# Protein levels in four human colorectal cancer cell lines treated with a WRN helicase inhibitor or DMSO (1 to 235 of 3530)

WRN is a RecQ family DNA helicase, and cancer cells with microsatellite instability (MSI), caused by loss of mismatch repair, depend on it to survive. Here four human colorectal cancer cell lines were treated for 24 hours with a small-molecule WRN helicase inhibitor (RJT779) or with DMSO vehicle.

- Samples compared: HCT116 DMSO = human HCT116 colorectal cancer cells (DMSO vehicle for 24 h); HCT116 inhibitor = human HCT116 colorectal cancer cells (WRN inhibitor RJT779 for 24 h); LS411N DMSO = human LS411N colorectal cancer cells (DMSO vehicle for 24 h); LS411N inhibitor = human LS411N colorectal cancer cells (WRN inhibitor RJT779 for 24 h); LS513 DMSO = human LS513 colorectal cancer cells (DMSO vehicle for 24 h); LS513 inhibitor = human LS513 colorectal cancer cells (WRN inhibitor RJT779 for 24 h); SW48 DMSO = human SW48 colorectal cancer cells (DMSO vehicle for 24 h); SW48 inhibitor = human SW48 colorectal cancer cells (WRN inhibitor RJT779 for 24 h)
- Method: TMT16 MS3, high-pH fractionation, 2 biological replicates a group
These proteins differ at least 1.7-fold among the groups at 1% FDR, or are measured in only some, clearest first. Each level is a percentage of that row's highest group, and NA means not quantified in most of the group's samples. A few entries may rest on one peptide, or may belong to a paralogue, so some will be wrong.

gene	description	HCT116 DMSO	HCT116 inhibitor	LS411N DMSO	LS411N inhibitor	LS513 DMSO	LS513 inhibitor	SW48 DMSO	SW48 inhibitor
TSPAN8	Tetraspanin-8	<1	<1	19	16	100	84	3	1
RPL22	Large ribosomal subunit protein eL22	79	75	95	76	100	95	2	<1
GPA33	Cell surface A33 antigen	<1	<1	1	2	99	100	<1	<1
PAPSS2	Bifunctional 3'-phosphoadenosine 5'-phosphosulfate synthase 2	24	24	15	14	100	87	<1	<1
LGALS4	Galectin-4	<1	<1	22	23	99	100	<1	<1
AGR2	Anterior gradient protein 2 homolog	<1	<1	49	56	97	100	<1	<1
DPEP1	Dipeptidase 1	<1	1	1	2	100	85	<1	<1
SCCPDH	Saccharopine dehydrogenase-like oxidoreductase	<1	<1	63	80	36	35	93	100
MSN	Moesin	100	95	<1	<1	<1	<1	<1	<1
QPRT	Nicotinate-nucleotide pyrophosphorylase [carboxylating]	<1	<1	<1	<1	88	100	<1	<1
NRCAM	Neuronal cell adhesion molecule	2	1	4	4	100	98	1	<1
FAHD2A	Oxaloacetate tautomerase FAHD2A, mitochondrial	43	50	<1	2	100	95	95	99
GSTT1	Glutathione S-transferase theta-1	NA	2	100	96	NA	<1	59	62
CD36	Platelet glycoprotein 4	<1	<1	<1	1	6	4	100	91
SOAT1	Sterol O-acyltransferase 1	100	94	42	39	<1	<1	20	18
C9orf64		1	2	69	65	24	21	100	97
VIL1	Villin-1	1	<1	51	45	100	98	<1	<1
SELENBP1	Methanethiol oxidase	1	1	27	29	100	99	1	<1
GNAT3	Guanine nucleotide-binding protein G(t) subunit alpha-3	<1	<1	<1	<1	2	2	100	98
CYB5R2	NADH-cytochrome b5 reductase 2	25	24	100	88	16	17	<1	<1
TTC14	Tetratricopeptide repeat protein 14	100	100	29	26	87	86	<1	4
IL1RN	Interleukin-1 receptor antagonist protein	<1	1	4	4	98	100	<1	NA
CDH17	Cadherin-17	<1	<1	30	30	100	92	<1	<1
HIST1H1B		<1	<1	100	84	67	62	2	<1
PSMB8	Proteasome subunit beta type-8	<1	<1	9	11	100	99	26	31
OXCT1	Succinyl-CoA:3-ketoacid coenzyme A transferase 1, mitochondrial	38	38	95	100	1	2	36	41
FNBP1	Formin-binding protein 1	97	100	1	<1	2	4	95	93
ENG	Endoglin	NA	NA	NA	<1	14	14	100	94
CA2	Carbonic anhydrase 2	58	71	100	92	<1	<1	6	5
ADIRF	Adipogenesis regulatory factor	91	100	35	28	<1	1	60	70
FCGBP	IgGFc-binding protein	2	2	10	16	92	100	2	<1
STOM	Stomatin	21	30	<1	<1	100	92	<1	1
TRIM72	Tripartite motif-containing protein 72	89	100	<1	<1	2	2	<1	1
CAV1	Caveolin-1	100	91	<1	<1	1	<1	34	29
CALD1	Caldesmon	90	100	<1	<1	2	2	39	52
AMPD3	AMP deaminase 3	47	58	11	14	94	100	<1	NA
GLS2	Glutaminase liver isoform, mitochondrial	<1	<1	67	60	41	39	71	100
GSDMA	Gasdermin-A	2	2	10	11	100	100	2	<1
AKAP12	A-kinase anchor protein 12	100	89	<1	<1	<1	<1	<1	<1
RDX	Radixin	99	100	2	1	2	2	17	19
LGALS1	Galectin-1	93	100	<1	<1	<1	<1	<1	<1
STAT3	Signal transducer and activator of transcription 3	46	55	2	1	100	94	26	33
AKAP2		79	100	28	26	8	14	1	<1
ANXA1	Annexin A1	56	58	1	1	22	21	87	100
AOC1	Diamine oxidase [copper-containing]	2	2	9	9	100	98	1	1
IL33	Interleukin-33	NA	NA	4	3	98	100	<1	NA
FKBP10	Peptidyl-prolyl cis-trans isomerase FKBP10	2	4	100	96	1	<1	52	52
TUBB4A	Tubulin beta-4A chain	90	100	2	2	2	2	2	2
CDC42EP5	Cdc42 effector protein 5	2	2	77	68	88	100	23	22
ALDH1A1	Aldehyde dehydrogenase 1A1	2	2	100	96	13	14	2	2
EPS8L3	Epidermal growth factor receptor kinase substrate 8-like protein 3	1	1	22	29	100	97	5	2
CBR1	Carbonyl reductase [NADPH] 1	3	3	37	36	28	23	100	100
DEF6	Differentially expressed in FDCP 6 homolog	90	89	4	2	72	67	99	100
MYO18A		24	24	3	3	99	100	27	27
VILL	Villin-like protein	2	2	9	10	100	98	1	1
ACTL8	Actin-like protein 8	4	4	91	100	1	2	52	60
PRMT6	Protein arginine N-methyltransferase 6	61	51	33	38	<1	11	96	100
PROSER2	Proline and serine-rich protein 2	100	100	30	25	28	30	<1	NA
ARHGAP10	Rho GTPase-activating protein 10	97	100	29	25	1	4	48	46
HMGA2	High mobility group protein HMGI-C	100	99	9	11	2	2	22	21
MAGEB2	Melanoma-associated antigen B2	90	100	<1	<1	<1	<1	<1	1
MTX3	Metaxin-3	100	98	69	67	60	65	<1	NA
PLA2G2A	Phospholipase A2, membrane associated	<1	<1	100	92	<1	NA	<1	<1
TAPBPL	Tapasin-related protein	NA	<1	100	97	63	53	8	8
POF1B	Protein POF1B	<1	<1	25	28	100	97	1	<1
CES2	Cocaine esterase	2	3	4	4	98	100	7	11
FABP1	Fatty acid-binding protein, liver	1	1	2	1	95	100	<1	<1
ACAA2	3-ketoacyl-CoA thiolase, mitochondrial	1	2	27	23	100	93	6	4
TXNIP	Thioredoxin-interacting protein	2	1	19	19	100	98	57	65
ALDH3A1	Aldehyde dehydrogenase, dimeric NADP-preferring	1	1	21	21	100	91	50	90
HPGD	15-hydroxyprostaglandin dehydrogenase [NAD(+)]	<1	<1	NA	<1	3	3	100	83
NMES1	Normal mucosa of esophagus-specific gene 1 protein	<1	<1	<1	2	82	100	2	<1
HSPB1	Heat shock protein beta-1	91	91	<1	<1	95	100	28	28
SLAMF6	SLAM family member 6	1	NA	2	<1	93	100	1	NA
PPP1R1B	Protein phosphatase 1 regulatory subunit 1B	<1	NA	81	100	78	77	2	3
DBN1	Drebrin	100	97	71	66	<1	1	48	54
MAOA	Amine oxidase [flavin-containing] A	9	10	10	9	100	98	3	2
CALB2	Calretinin	16	14	88	100	<1	<1	<1	<1
TGFBI	Transforming growth factor-beta-induced protein ig-h3	<1	<1	3	3	100	87	2	2
ZNF556	Zinc finger protein 556	2	<1	3	3	5	4	77	100
S100P	Protein S100-P	2	3	55	60	100	97	2	2
MUC13	Mucin-13	3	5	54	45	100	97	3	3
ERAP2	Endoplasmic reticulum aminopeptidase 2	2	2	10	10	100	99	22	20
ACSM3	Acyl-coenzyme A synthetase ACSM3, mitochondrial	5	8	12	11	100	98	4	2
SGK2	Serine/threonine-protein kinase Sgk2	2	4	44	54	89	100	1	NA
DDX3Y	ATP-dependent RNA helicase DDX3Y	2	1	<1	1	100	98	NA	<1
RIPK3	Receptor-interacting serine/threonine-protein kinase 3	2	<1	11	13	98	100	<1	2
SLC27A6	Long-chain fatty acid transport protein 6	99	100	<1	NA	NA	NA	5	NA
LY75	Lymphocyte antigen 75	1	2	27	22	96	100	1	1
NUDT12	NAD-capped RNA hydrolase NUDT12	60	61	2	2	98	100	5	5
CROT	Peroxisomal carnitine O-octanoyltransferase	4	3	14	14	25	27	87	100
DDC	Aromatic-L-amino-acid decarboxylase	<1	1	56	56	100	96	3	1
ALDH1A3	Retinaldehyde dehydrogenase 3	76	100	52	53	<1	<1	<1	1
LYZ	Lysozyme C	1	1	100	79	78	78	1	<1
PHLDB2	Pleckstrin homology-like domain family B member 2	98	100	<1	<1	33	26	<1	<1
CRABP2	Cellular retinoic acid-binding protein 2	92	100	<1	<1	<1	2	5	6
SCD5	Stearoyl-CoA desaturase 5	73	78	91	100	3	2	68	66
FBXO2	F-box only protein 2	76	100	2	1	2	1	15	18
AKR1B1	Aldo-keto reductase family 1 member B1	66	63	100	88	<1	<1	<1	<1
ANKRD22	Ankyrin repeat domain-containing protein 22	2	1	21	33	100	100	<1	<1
FLNC	Filamin-C	97	100	2	3	7	7	4	4
PYCARD	Apoptosis-associated speck-like protein containing a CARD	2	<1	1	2	100	100	1	2
BAIAP2L2	BAR/IMD domain-containing adapter protein 2-like 2	3	2	49	50	100	97	2	2
BCL2L15	Bcl-2-like protein 15	<1	<1	4	4	100	100	4	3
LXN	Latexin	3	5	95	100	36	41	3	3
MYH10	Myosin-10	100	92	19	20	4	4	2	3
ABCC4	ATP-binding cassette sub-family C member 4	81	76	95	100	4	5	79	79
CNN3	Calponin-3	100	88	26	31	2	1	46	42
PLA2G4F	Cytosolic phospholipase A2 zeta	7	11	22	18	93	100	5	1
DCBLD2	Discoidin, CUB and LCCL domain-containing protein 2	100	95	1	<1	NA	NA	7	15
LMO7	LIM domain only protein 7	3	5	39	37	95	100	37	37
EFHD1	EF-hand domain-containing protein D1	<1	NA	NA	NA	100	98	1	NA
ARHGAP29	Rho GTPase-activating protein 29	100	98	1	2	7	8	4	4
ITGA5	Integrin alpha-5	100	97	<1	NA	<1	NA	2	2
CALML4	Calmodulin-like protein 4	1	<1	13	14	94	100	2	<1
CD109	CD109 antigen	73	77	3	3	6	6	99	100
EPHX4	Epoxide hydrolase 4	19	18	2	2	97	100	73	67
CPOX	Oxygen-dependent coproporphyrinogen-III oxidase, mitochondrial	68	69	5	3	5	5	97	100
MUC1	Mucin-1	2	2	27	29	99	100	<1	NA
ABCB1	ATP-dependent translocase ABCB1	5	4	5	5	96	100	4	3
NOSTRIN	Nostrin	5	3	9	11	96	100	3	1
AKR1C3	Aldo-keto reductase family 1 member C3	2	2	35	31	100	98	2	<1
MVP	Major vault protein	17	19	21	21	100	95	3	3
SCPEP1	Retinoid-inducible serine carboxypeptidase	76	80	40	39	2	2	100	99
FSCN1	Fascin	100	95	9	11	7	7	61	68
CTSH	Pro-cathepsin H	4	5	71	62	100	94	14	11
PUDP	Pseudouridine-5'-phosphatase	93	94	98	100	3	4	3	2
SYNE4	Nesprin-4	74	100	1	1	4	8	32	58
ASS1	Argininosuccinate synthase	4	4	20	17	99	100	11	9
HK1	Hexokinase-1	36	36	10	13	6	4	92	100
MGMT	Methylated-DNA--protein-cysteine methyltransferase	16	18	98	100	12	12	3	2
FKBP11	Peptidyl-prolyl cis-trans isomerase FKBP11	4	4	53	44	29	32	100	92
GTSF1	Gametocyte-specific factor 1	100	96	<1	<1	3	3	3	2
CORO1A	Coronin-1A	1	1	4	6	100	96	3	2
EEF1A2	Elongation factor 1-alpha 2	100	96	2	2	5	5	4	4
CKB	Creatine kinase B-type	88	100	1	1	2	2	2	3
IDH2	Isocitrate dehydrogenase [NADP], mitochondrial	4	6	33	30	100	87	14	14
FBP1	Fructose-1,6-bisphosphatase 1	1	NA	5	4	100	97	18	9
FERMT2	Fermitin family homolog 2	100	91	<1	<1	3	3	2	3
GPX8	Probable glutathione peroxidase 8	100	83	4	6	2	4	49	38
MCAM	Cell surface glycoprotein MUC18	94	100	3	1	3	3	2	2
YBX2	Y-box-binding protein 2	3	5	90	100	13	13	9	7
ZMYM2	Zinc finger MYM-type protein 2	6	7	100	96	54	56	41	44
ACSS1	Acetyl-coenzyme A synthetase 2-like, mitochondrial	4	3	15	24	97	100	38	41
GATM	Glycine amidinotransferase, mitochondrial	<1	2	<1	3	100	98	2	<1
ARSE		6	7	100	95	10	9	3	2
GALNT5	Polypeptide N-acetylgalactosaminyltransferase 5	13	15	11	11	89	100	7	1
ADSSL1		27	31	39	40	3	3	91	100
ANXA13	Annexin A13	2	2	8	9	95	100	2	2
NNT	NAD(P) transhydrogenase, mitochondrial	4	4	97	100	98	89	85	87
GPX2	Glutathione peroxidase 2	1	<1	12	22	100	95	NA	1
VWA2	von Willebrand factor A domain-containing protein 2	5	6	100	89	83	74	4	4
CRYBG2	Beta/gamma crystallin domain-containing protein 2	6	6	5	5	100	98	7	5
INPP5D	Phosphatidylinositol 3,4,5-trisphosphate 5-phosphatase 1	1	1	4	3	100	99	1	<1
LRRC75A	Leucine-rich repeat-containing protein 75A	2	NA	20	17	100	97	36	26
RGS10	Regulator of G-protein signaling 10	95	100	46	44	6	9	51	50
TNFAIP2	Tumor necrosis factor alpha-induced protein 2	66	100	2	3	2	2	2	2
SMOC2	SPARC-related modular calcium-binding protein 2	7	6	100	86	2	4	<1	2
ACY3	N-acyl-aromatic-L-amino acid amidohydrolase (carboxylate-forming)	3	6	56	58	59	66	71	100
SLC16A3	Monocarboxylate transporter 4	100	89	1	2	9	7	25	23
CTNND1	Catenin delta-1	84	81	100	80	51	38	5	4
GSTM3	Glutathione S-transferase Mu 3	3	2	4	5	100	98	3	2
CORO7	Coronin-7	6	7	31	28	100	88	10	7
CAV2	Caveolin-2	100	86	<1	2	NA	NA	6	6
PRTFDC1	Phosphoribosyltransferase domain-containing protein 1	3	NA	100	88	15	17	50	43
CAPG	Macrophage-capping protein	63	67	4	5	97	100	40	37
TNS4	Tensin-4	22	21	64	35	100	93	2	4
DUSP9	Dual specificity protein phosphatase 9	81	75	2	2	4	7	100	81
RPS4Y1	Small ribosomal subunit protein eS4, Y isoform 1	3	3	4	4	100	100	4	3
MYEF2	Myelin expression factor 2	5	5	100	96	4	4	2	2
PCDH1	Protocadherin-1	18	25	100	88	55	59	3	3
VSNL1	Visinin-like protein 1	6	6	66	64	42	50	100	91
SYTL2	Synaptotagmin-like protein 2	4	6	5	5	92	100	9	10
AKR7A3	Aldo-keto reductase family 7 member A3	3	5	47	50	97	100	36	39
FHIT	Bis(5'-adenosyl)-triphosphatase	90	100	3	6	55	52	5	5
S100A2	Protein S100-A2	<1	4	4	8	1	<1	43	100
ECI2	Enoyl-CoA delta isomerase 2	38	40	6	7	9	10	99	100
SCRN1	Secernin-1	100	97	39	37	6	6	41	36
SAFB2	Scaffold attachment factor B2	6	6	100	93	55	59	50	61
SERPINB9	Serpin B9	100	94	4	4	4	6	26	26
MSLN	Mesothelin	9	12	1	4	33	34	100	92
CRIP1	Cysteine-rich protein 1	100	100	7	6	53	58	3	5
CPS1	Carbamoyl-phosphate synthase [ammonia], mitochondrial	31	33	6	7	8	8	96	100
ATP10B	Phospholipid-transporting ATPase VB	2	2	2	4	92	100	2	1
PALLD	Palladin	100	94	7	6	12	12	12	14
GAMT	Guanidinoacetate N-methyltransferase	93	100	NA	NA	NA	NA	1	2
CAB39L	Calcium-binding protein 39-like	4	3	4	7	99	100	3	3
ITGB6	Integrin beta-6	2	4	17	17	100	94	15	14
CLDN4	Claudin-4	33	35	48	31	100	62	2	3
OXR1	Oxidation resistance protein 1	3	3	7	7	9	10	100	94
CTDSPL	CTD small phosphatase-like protein	3	2	3	6	92	100	4	4
PRKAR2B	cAMP-dependent protein kinase type II-beta regulatory subunit	79	80	5	8	4	12	100	86
STAP2	Signal-transducing adaptor protein 2	6	5	82	73	100	87	45	54
PFN2	Profilin-2	63	55	71	71	6	5	100	94
TYMP	Thymidine phosphorylase	92	100	11	12	7	9	3	2
ARHGEF10	Rho guanine nucleotide exchange factor 10	100	94	85	92	4	5	74	61
AGK	Acylglycerol kinase, mitochondrial	95	100	52	64	69	71	2	3
HNMT	Histamine N-methyltransferase	7	5	54	36	100	93	4	4
CHST4	Carbohydrate sulfotransferase 4	11	11	89	93	100	96	1	NA
ALOX5	Polyunsaturated fatty acid 5-lipoxygenase	9	8	22	25	100	94	6	4
PTEN	Phosphatidylinositol 3,4,5-trisphosphate 3-phosphatase and dual-specificity protein phosphatase PTEN	67	69	6	5	67	68	95	100
SARG	Specifically androgen-regulated gene protein	3	5	13	14	92	100	12	21
CTSD	Cathepsin D	6	7	16	15	99	100	20	26
ATP1A3	Sodium/potassium-transporting ATPase subunit alpha-3	45	43	27	29	11	4	100	96
CGN	Cingulin	11	11	23	24	100	97	9	7
GANC	Neutral alpha-glucosidase C	11	12	48	60	94	100	2	2
PRSS8	Prostasin	20	25	2	5	100	98	51	45
MUC2	Mucin-2	5	4	5	5	100	100	2	2
MGAM2	Probable maltase-glucoamylase 2	11	11	71	85	81	100	6	3
ZNF440	Zinc finger protein 440	83	100	5	3	9	11	15	22
CCDC187	Coiled-coil domain-containing protein 187	6	5	NA	3	<1	2	61	100
RRAS2	Ras-related protein R-Ras2	100	98	86	76	33	23	6	6
BCL2L14	Apoptosis facilitator Bcl-2-like protein 14	2	2	21	18	98	100	NA	NA
FADS2	Acyl-CoA 6-desaturase	5	5	100	97	2	2	4	4
TENM4	Teneurin-4	16	18	26	22	100	92	5	6
GLIPR2	Golgi-associated plant pathogenesis-related protein 1	90	100	20	20	2	3	74	76
KLK10	Kallikrein-10	5	3	18	22	95	100	20	23
BRSK2	Serine/threonine-protein kinase BRSK2	67	100	3	3	5	6	59	73
SEPTIN5	Septin-5	19	27	<1	NA	9	7	74	100
CEMIP	Cell migration-inducing and hyaluronan-binding protein	4	5	100	97	13	12	10	8
APOBEC3C	DNA dC->dU-editing enzyme APOBEC-3C	58	100	5	2	6	4	50	93
ATP8B1	Phospholipid-transporting ATPase IC	14	17	30	34	100	100	8	3
Mar-02		61	67	53	81	6	5	77	100
ZFP37	Zinc finger protein 37 homolog	68	71	2	7	100	98	10	10
RAC2	Ras-related C3 botulinum toxin substrate 2	87	100	3	2	20	13	8	12
KMT2D	Histone-lysine N-methyltransferase 2D	42	33	90	67	82	100	5	3
TJP2	Tight junction protein 2	13	13	9	9	100	98	25	23
HEPH	Hephaestin	3	4	9	8	100	97	7	4
B3GNT3	N-acetyllactosaminide beta-1,3-N-acetylglucosaminyltransferase 3	12	11	39	37	100	94	4	NA
MAP2K6	Dual specificity mitogen-activated protein kinase kinase 6	22	23	5	6	19	18	89	100
TMEM63A	Mechanosensitive cation channel TMEM63A	5	4	41	31	100	97	21	19
PALM	Paralemmin-1	90	100	NA	NA	1	NA	NA	2
TJP3	Tight junction protein ZO-3	28	27	100	81	63	54	6	5
HSD3B7	3 beta-hydroxysteroid dehydrogenase type 7	5	7	7	5	39	41	83	100
CLDN3	Claudin-3	4	5	22	17	100	92	10	6

Most of the variation here separates the cell lines rather than the treatments, and each line's inhibitor and DMSO samples stay close for most of these proteins. Intestinal epithelial differentiation proteins such as GPA33, galectin-4, villin-1, cadherin-17 and tetraspanin-8 are highest in LS513 and very low in HCT116 and SW48. Moesin is high in HCT116 but close to zero in the other three lines.